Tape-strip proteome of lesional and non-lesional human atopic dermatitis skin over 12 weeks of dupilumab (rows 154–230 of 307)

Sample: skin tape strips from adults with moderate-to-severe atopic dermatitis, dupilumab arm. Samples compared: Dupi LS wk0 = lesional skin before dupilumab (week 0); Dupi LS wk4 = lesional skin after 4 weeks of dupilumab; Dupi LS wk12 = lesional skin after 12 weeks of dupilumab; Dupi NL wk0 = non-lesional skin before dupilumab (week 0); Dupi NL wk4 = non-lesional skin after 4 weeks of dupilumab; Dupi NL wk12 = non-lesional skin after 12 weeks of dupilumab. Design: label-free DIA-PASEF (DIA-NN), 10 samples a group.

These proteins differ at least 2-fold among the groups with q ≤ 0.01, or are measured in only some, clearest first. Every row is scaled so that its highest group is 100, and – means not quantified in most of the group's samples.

FAH [P16930]: Dupi LS wk0 = 38, Dupi LS wk4 = 49, Dupi LS wk12 = 81, Dupi NL wk0 = 73, Dupi NL wk4 = 100, Dupi NL wk12 = 93; PSPH [P78330]: Dupi LS wk0 = 44, Dupi LS wk4 = 57, Dupi LS wk12 = 70, Dupi NL wk0 = 61, Dupi NL wk4 = 92, Dupi NL wk12 = 100; GBA1 [P04062]: Dupi LS wk0 = 38, Dupi LS wk4 = 52, Dupi LS wk12 = 77, Dupi NL wk0 = 77, Dupi NL wk4 = 100, Dupi NL wk12 = 89; AGO1 [Q9UL18]: Dupi LS wk0 = 37, Dupi LS wk4 = 47, Dupi LS wk12 = 57, Dupi NL wk0 = 82, Dupi NL wk4 = 100, Dupi NL wk12 = 86; IGHA1 [P01876]: Dupi LS wk0 = 100, Dupi LS wk4 = 31, Dupi LS wk12 = 28, Dupi NL wk0 = 75, Dupi NL wk4 = 56, Dupi NL wk12 = 31; POF1B [Q8WVV4]: Dupi LS wk0 = 88, Dupi LS wk4 = 100, Dupi LS wk12 = 80, Dupi NL wk0 = 37, Dupi NL wk4 = 37, Dupi NL wk12 = 29; PSMB1 [P20618]: Dupi LS wk0 = 40, Dupi LS wk4 = 58, Dupi LS wk12 = 74, Dupi NL wk0 = 90, Dupi NL wk4 = 100, Dupi NL wk12 = 100; IMPA1 [P29218]: Dupi LS wk0 = 33, Dupi LS wk4 = 51, Dupi LS wk12 = 79, Dupi NL wk0 = 99, Dupi NL wk4 = 97, Dupi NL wk12 = 100; ENO1 [P06733]: Dupi LS wk0 = 100, Dupi LS wk4 = 70, Dupi LS wk12 = 37, Dupi NL wk0 = 35, Dupi NL wk4 = 28, Dupi NL wk12 = 29; PLBD1 [Q6P4A8]: Dupi LS wk0 = 30, Dupi LS wk4 = 53, Dupi LS wk12 = 67, Dupi NL wk0 = 77, Dupi NL wk4 = 100, Dupi NL wk12 = 88; PDIA3 [P30101]: Dupi LS wk0 = 100, Dupi LS wk4 = 77, Dupi LS wk12 = 38, Dupi NL wk0 = 38, Dupi NL wk4 = 28, Dupi NL wk12 = 38; PARK7 [Q99497]: Dupi LS wk0 = 41, Dupi LS wk4 = 52, Dupi LS wk12 = 61, Dupi NL wk0 = 72, Dupi NL wk4 = 100, Dupi NL wk12 = 85.
PSMA6 [P60900]: Dupi LS wk0 = 39, Dupi LS wk4 = 53, Dupi LS wk12 = 94, Dupi NL wk0 = 78, Dupi NL wk4 = 95, Dupi NL wk12 = 100; PSMB7 [Q99436]: Dupi LS wk0 = 41, Dupi LS wk4 = 56, Dupi LS wk12 = 79, Dupi NL wk0 = 87, Dupi NL wk4 = 86, Dupi NL wk12 = 100; MTAP [Q13126]: Dupi LS wk0 = 41, Dupi LS wk4 = 59, Dupi LS wk12 = 84, Dupi NL wk0 = 90, Dupi NL wk4 = 100, Dupi NL wk12 = 84; VPS18 [Q9P253]: Dupi LS wk0 = 39, Dupi LS wk4 = 55, Dupi LS wk12 = 73, Dupi NL wk0 = 94, Dupi NL wk4 = 100, Dupi NL wk12 = 83; KRT78 [Q8N1N4]: Dupi LS wk0 = 35, Dupi LS wk4 = 52, Dupi LS wk12 = 71, Dupi NL wk0 = 90, Dupi NL wk4 = 100, Dupi NL wk12 = 82; MAN2A1 [Q16706]: Dupi LS wk0 = 37, Dupi LS wk4 = 49, Dupi LS wk12 = 64, Dupi NL wk0 = 86, Dupi NL wk4 = 91, Dupi NL wk12 = 100; KLK8 [O60259]: Dupi LS wk0 = 40, Dupi LS wk4 = 49, Dupi LS wk12 = 83, Dupi NL wk0 = 77, Dupi NL wk4 = 77, Dupi NL wk12 = 100; NAGLU [P54802]: Dupi LS wk0 = 35, Dupi LS wk4 = 41, Dupi LS wk12 = 64, Dupi NL wk0 = 97, Dupi NL wk4 = 100, Dupi NL wk12 = 87; APEH [P13798]: Dupi LS wk0 = 41, Dupi LS wk4 = 50, Dupi LS wk12 = 76, Dupi NL wk0 = 86, Dupi NL wk4 = 100, Dupi NL wk12 = 91; HSPA5 [P11021]: Dupi LS wk0 = 100, Dupi LS wk4 = 69, Dupi LS wk12 = 50, Dupi NL wk0 = 43, Dupi NL wk4 = 31, Dupi NL wk12 = 35; TALDO1 [P37837]: Dupi LS wk0 = 48, Dupi LS wk4 = 59, Dupi LS wk12 = 69, Dupi NL wk0 = 85, Dupi NL wk4 = 97, Dupi NL wk12 = 100; PSAPL1 [Q6NUJ1]: Dupi LS wk0 = 34, Dupi LS wk4 = 49, Dupi LS wk12 = 71, Dupi NL wk0 = 88, Dupi NL wk4 = 100, Dupi NL wk12 = 93.
EEF2 [P13639]: Dupi LS wk0 = 100, Dupi LS wk4 = 74, Dupi LS wk12 = 55, Dupi NL wk0 = 38, Dupi NL wk4 = 35, Dupi NL wk12 = 39; EVPL [Q92817]: Dupi LS wk0 = 100, Dupi LS wk4 = 90, Dupi LS wk12 = 73, Dupi NL wk0 = 53, Dupi NL wk4 = 54, Dupi NL wk12 = 47; LCN1 [P31025]: Dupi LS wk0 = 20, Dupi LS wk4 = 35, Dupi LS wk12 = 53, Dupi NL wk0 = 76, Dupi NL wk4 = 100, Dupi NL wk12 = 74; GMPR2 [Q9P2T1]: Dupi LS wk0 = 32, Dupi LS wk4 = 50, Dupi LS wk12 = 77, Dupi NL wk0 = 92, Dupi NL wk4 = 93, Dupi NL wk12 = 100; NCSTN [Q92542]: Dupi LS wk0 = 38, Dupi LS wk4 = 48, Dupi LS wk12 = 68, Dupi NL wk0 = 84, Dupi NL wk4 = 99, Dupi NL wk12 = 100; ERMP1 [Q7Z2K6]: Dupi LS wk0 = 44, Dupi LS wk4 = 58, Dupi LS wk12 = 83, Dupi NL wk0 = 76, Dupi NL wk4 = 96, Dupi NL wk12 = 100; ME1 [P48163]: Dupi LS wk0 = 53, Dupi LS wk4 = 47, Dupi LS wk12 = 74, Dupi NL wk0 = 69, Dupi NL wk4 = 79, Dupi NL wk12 = 100; ESYT3 [A0FGR9]: Dupi LS wk0 = 37, Dupi LS wk4 = 58, Dupi LS wk12 = 74, Dupi NL wk0 = 87, Dupi NL wk4 = 100, Dupi NL wk12 = 78; NME1 [P15531]: Dupi LS wk0 = 100, Dupi LS wk4 = 71, Dupi LS wk12 = 66, Dupi NL wk0 = 34, Dupi NL wk4 = 28, Dupi NL wk12 = 33; HSD17B8 [Q92506]: Dupi LS wk0 = 47, Dupi LS wk4 = 62, Dupi LS wk12 = 63, Dupi NL wk0 = 77, Dupi NL wk4 = 100, Dupi NL wk12 = 95; SSR4 [P51571]: Dupi LS wk0 = 45, Dupi LS wk4 = 63, Dupi LS wk12 = 73, Dupi NL wk0 = 76, Dupi NL wk4 = 100, Dupi NL wk12 = 88; ATP5F1A [P25705]: Dupi LS wk0 = 100, Dupi LS wk4 = 75, Dupi LS wk12 = 54, Dupi NL wk0 = 55, Dupi NL wk4 = 28, Dupi NL wk12 = 50.
LAMP2 [P13473]: Dupi LS wk0 = 41, Dupi LS wk4 = 45, Dupi LS wk12 = 79, Dupi NL wk0 = 88, Dupi NL wk4 = 94, Dupi NL wk12 = 100; CES4A [Q5XG92]: Dupi LS wk0 = 37, Dupi LS wk4 = 54, Dupi LS wk12 = 74, Dupi NL wk0 = 88, Dupi NL wk4 = 100, Dupi NL wk12 = 97; LYZ [P61626]: Dupi LS wk0 = 29, Dupi LS wk4 = 36, Dupi LS wk12 = 40, Dupi NL wk0 = 67, Dupi NL wk4 = 100, Dupi NL wk12 = 66; KLK14 [Q9P0G3]: Dupi LS wk0 = 43, Dupi LS wk4 = 58, Dupi LS wk12 = 72, Dupi NL wk0 = 93, Dupi NL wk4 = 100, Dupi NL wk12 = 85; KRT6C [P48668]: Dupi LS wk0 = 76, Dupi LS wk4 = 100, Dupi LS wk12 = 45, Dupi NL wk0 = 35, Dupi NL wk4 = 29, Dupi NL wk12 = 29; PSMA7 [O14818]: Dupi LS wk0 = 43, Dupi LS wk4 = 53, Dupi LS wk12 = 91, Dupi NL wk0 = 82, Dupi NL wk4 = 100, Dupi NL wk12 = 96; SIAE [Q9HAT2]: Dupi LS wk0 = 34, Dupi LS wk4 = 47, Dupi LS wk12 = 74, Dupi NL wk0 = 100, Dupi NL wk4 = 92, Dupi NL wk12 = 97; NAAA [Q02083]: Dupi LS wk0 = 32, Dupi LS wk4 = 48, Dupi LS wk12 = 70, Dupi NL wk0 = 74, Dupi NL wk4 = 84, Dupi NL wk12 = 100; PSMB2 [P49721]: Dupi LS wk0 = 42, Dupi LS wk4 = 56, Dupi LS wk12 = 89, Dupi NL wk0 = 91, Dupi NL wk4 = 100, Dupi NL wk12 = 90; TPM3 [P06753]: Dupi LS wk0 = 100, Dupi LS wk4 = 95, Dupi LS wk12 = 75, Dupi NL wk0 = 54, Dupi NL wk4 = 42, Dupi NL wk12 = 49; NUDT5 [Q9UKK9]: Dupi LS wk0 = 44, Dupi LS wk4 = 55, Dupi LS wk12 = 67, Dupi NL wk0 = 83, Dupi NL wk4 = 100, Dupi NL wk12 = 90; CPNE3 [O75131]: Dupi LS wk0 = 38, Dupi LS wk4 = 57, Dupi LS wk12 = 76, Dupi NL wk0 = 87, Dupi NL wk4 = 100, Dupi NL wk12 = 82.
RAB1B [Q9H0U4]: Dupi LS wk0 = 100, Dupi LS wk4 = 96, Dupi LS wk12 = 70, Dupi NL wk0 = 52, Dupi NL wk4 = 43, Dupi NL wk12 = 45; QSOX1 [O00391]: Dupi LS wk0 = 46, Dupi LS wk4 = 56, Dupi LS wk12 = 72, Dupi NL wk0 = 80, Dupi NL wk4 = 100, Dupi NL wk12 = 82; SPRR2D [P22532]: Dupi LS wk0 = 55, Dupi LS wk4 = 100, Dupi LS wk12 = 68, Dupi NL wk0 = 30, Dupi NL wk4 = 27, Dupi NL wk12 = 35; PLCXD1 [Q9NUJ7]: Dupi LS wk0 = 35, Dupi LS wk4 = 68, Dupi LS wk12 = 84, Dupi NL wk0 = 79, Dupi NL wk4 = 100, Dupi NL wk12 = 78; CTSA [P10619]: Dupi LS wk0 = 36, Dupi LS wk4 = 47, Dupi LS wk12 = 67, Dupi NL wk0 = 84, Dupi NL wk4 = 100, Dupi NL wk12 = 99; SMPD1 [P17405]: Dupi LS wk0 = 40, Dupi LS wk4 = 53, Dupi LS wk12 = 78, Dupi NL wk0 = 84, Dupi NL wk4 = 100, Dupi NL wk12 = 93; LIPN [Q5VXI9]: Dupi LS wk0 = 40, Dupi LS wk4 = 49, Dupi LS wk12 = 68, Dupi NL wk0 = 82, Dupi NL wk4 = 100, Dupi NL wk12 = 100; SERPINB3 [P29508]: Dupi LS wk0 = 100, Dupi LS wk4 = 81, Dupi LS wk12 = 76, Dupi NL wk0 = 45, Dupi NL wk4 = 41, Dupi NL wk12 = 43; ALOX12B [O75342]: Dupi LS wk0 = 32, Dupi LS wk4 = 55, Dupi LS wk12 = 75, Dupi NL wk0 = 79, Dupi NL wk4 = 100, Dupi NL wk12 = 79; VSIG10L [Q86VR7]: Dupi LS wk0 = 40, Dupi LS wk4 = 67, Dupi LS wk12 = 64, Dupi NL wk0 = 79, Dupi NL wk4 = 100, Dupi NL wk12 = 84; DHRS11 [Q6UWP2]: Dupi LS wk0 = 39, Dupi LS wk4 = 56, Dupi LS wk12 = 77, Dupi NL wk0 = 85, Dupi NL wk4 = 97, Dupi NL wk12 = 100; USE1 [Q9NZ43]: Dupi LS wk0 = 33, Dupi LS wk4 = 56, Dupi LS wk12 = 58, Dupi NL wk0 = 70, Dupi NL wk4 = 100, Dupi NL wk12 = 81.
WFDC12 [Q8WWY7]: Dupi LS wk0 = 40, Dupi LS wk4 = 47, Dupi LS wk12 = 79, Dupi NL wk0 = 82, Dupi NL wk4 = 98, Dupi NL wk12 = 100; GLA [P06280]: Dupi LS wk0 = 36, Dupi LS wk4 = 52, Dupi LS wk12 = 64, Dupi NL wk0 = 98, Dupi NL wk4 = 100, Dupi NL wk12 = 81; HSP90B1 [P14625]: Dupi LS wk0 = 100, Dupi LS wk4 = 92, Dupi LS wk12 = 61, Dupi NL wk0 = 59, Dupi NL wk4 = 38, Dupi NL wk12 = 47; MROH6 [A6NGR9]: Dupi LS wk0 = 38, Dupi LS wk4 = 61, Dupi LS wk12 = 89, Dupi NL wk0 = 90, Dupi NL wk4 = 100, Dupi NL wk12 = 98; STS [P08842]: Dupi LS wk0 = 36, Dupi LS wk4 = 62, Dupi LS wk12 = 80, Dupi NL wk0 = 83, Dupi NL wk4 = 94, Dupi NL wk12 = 100; RAB11B [Q15907]: Dupi LS wk0 = 100, Dupi LS wk4 = 82, Dupi LS wk12 = 69, Dupi NL wk0 = 65, Dupi NL wk4 = 48, Dupi NL wk12 = 42; EZR [P15311]: Dupi LS wk0 = 100, Dupi LS wk4 = 84, Dupi LS wk12 = 53, Dupi NL wk0 = 52, Dupi NL wk4 = 43, Dupi NL wk12 = 38; NPC1 [O15118]: Dupi LS wk0 = 36, Dupi LS wk4 = 55, Dupi LS wk12 = 72, Dupi NL wk0 = 89, Dupi NL wk4 = 100, Dupi NL wk12 = 68; TUFT1 [Q9NNX1]: Dupi LS wk0 = 40, Dupi LS wk4 = 70, Dupi LS wk12 = 72, Dupi NL wk0 = 78, Dupi NL wk4 = 95, Dupi NL wk12 = 100; SLPI [P03973]: Dupi LS wk0 = 43, Dupi LS wk4 = 50, Dupi LS wk12 = 53, Dupi NL wk0 = 82, Dupi NL wk4 = 100, Dupi NL wk12 = 77; KRT17 [Q04695]: Dupi LS wk0 = 94, Dupi LS wk4 = 100, Dupi LS wk12 = 59, Dupi NL wk0 = 48, Dupi NL wk4 = 42, Dupi NL wk12 = 40; PSMA1 [P25786]: Dupi LS wk0 = 39, Dupi LS wk4 = 61, Dupi LS wk12 = 93, Dupi NL wk0 = 83, Dupi NL wk4 = 100, Dupi NL wk12 = 94.
KLK7 [P49862]: Dupi LS wk0 = 47, Dupi LS wk4 = 56, Dupi LS wk12 = 77, Dupi NL wk0 = 87, Dupi NL wk4 = 100, Dupi NL wk12 = 95; KRT6B [P04259]: Dupi LS wk0 = 79, Dupi LS wk4 = 100, Dupi LS wk12 = 58, Dupi NL wk0 = 48, Dupi NL wk4 = 45, Dupi NL wk12 = 41; CPA4 [Q9UI42]: Dupi LS wk0 = 48, Dupi LS wk4 = 69, Dupi LS wk12 = 76, Dupi NL wk0 = 88, Dupi NL wk4 = 100, Dupi NL wk12 = 97; VWA5A [O00534]: Dupi LS wk0 = 47, Dupi LS wk4 = 57, Dupi LS wk12 = 93, Dupi NL wk0 = 77, Dupi NL wk4 = 100, Dupi NL wk12 = 88; PSMB3 [P49720]: Dupi LS wk0 = 43, Dupi LS wk4 = 67, Dupi LS wk12 = 89, Dupi NL wk0 = 100, Dupi NL wk4 = 87, Dupi NL wk12 = 83.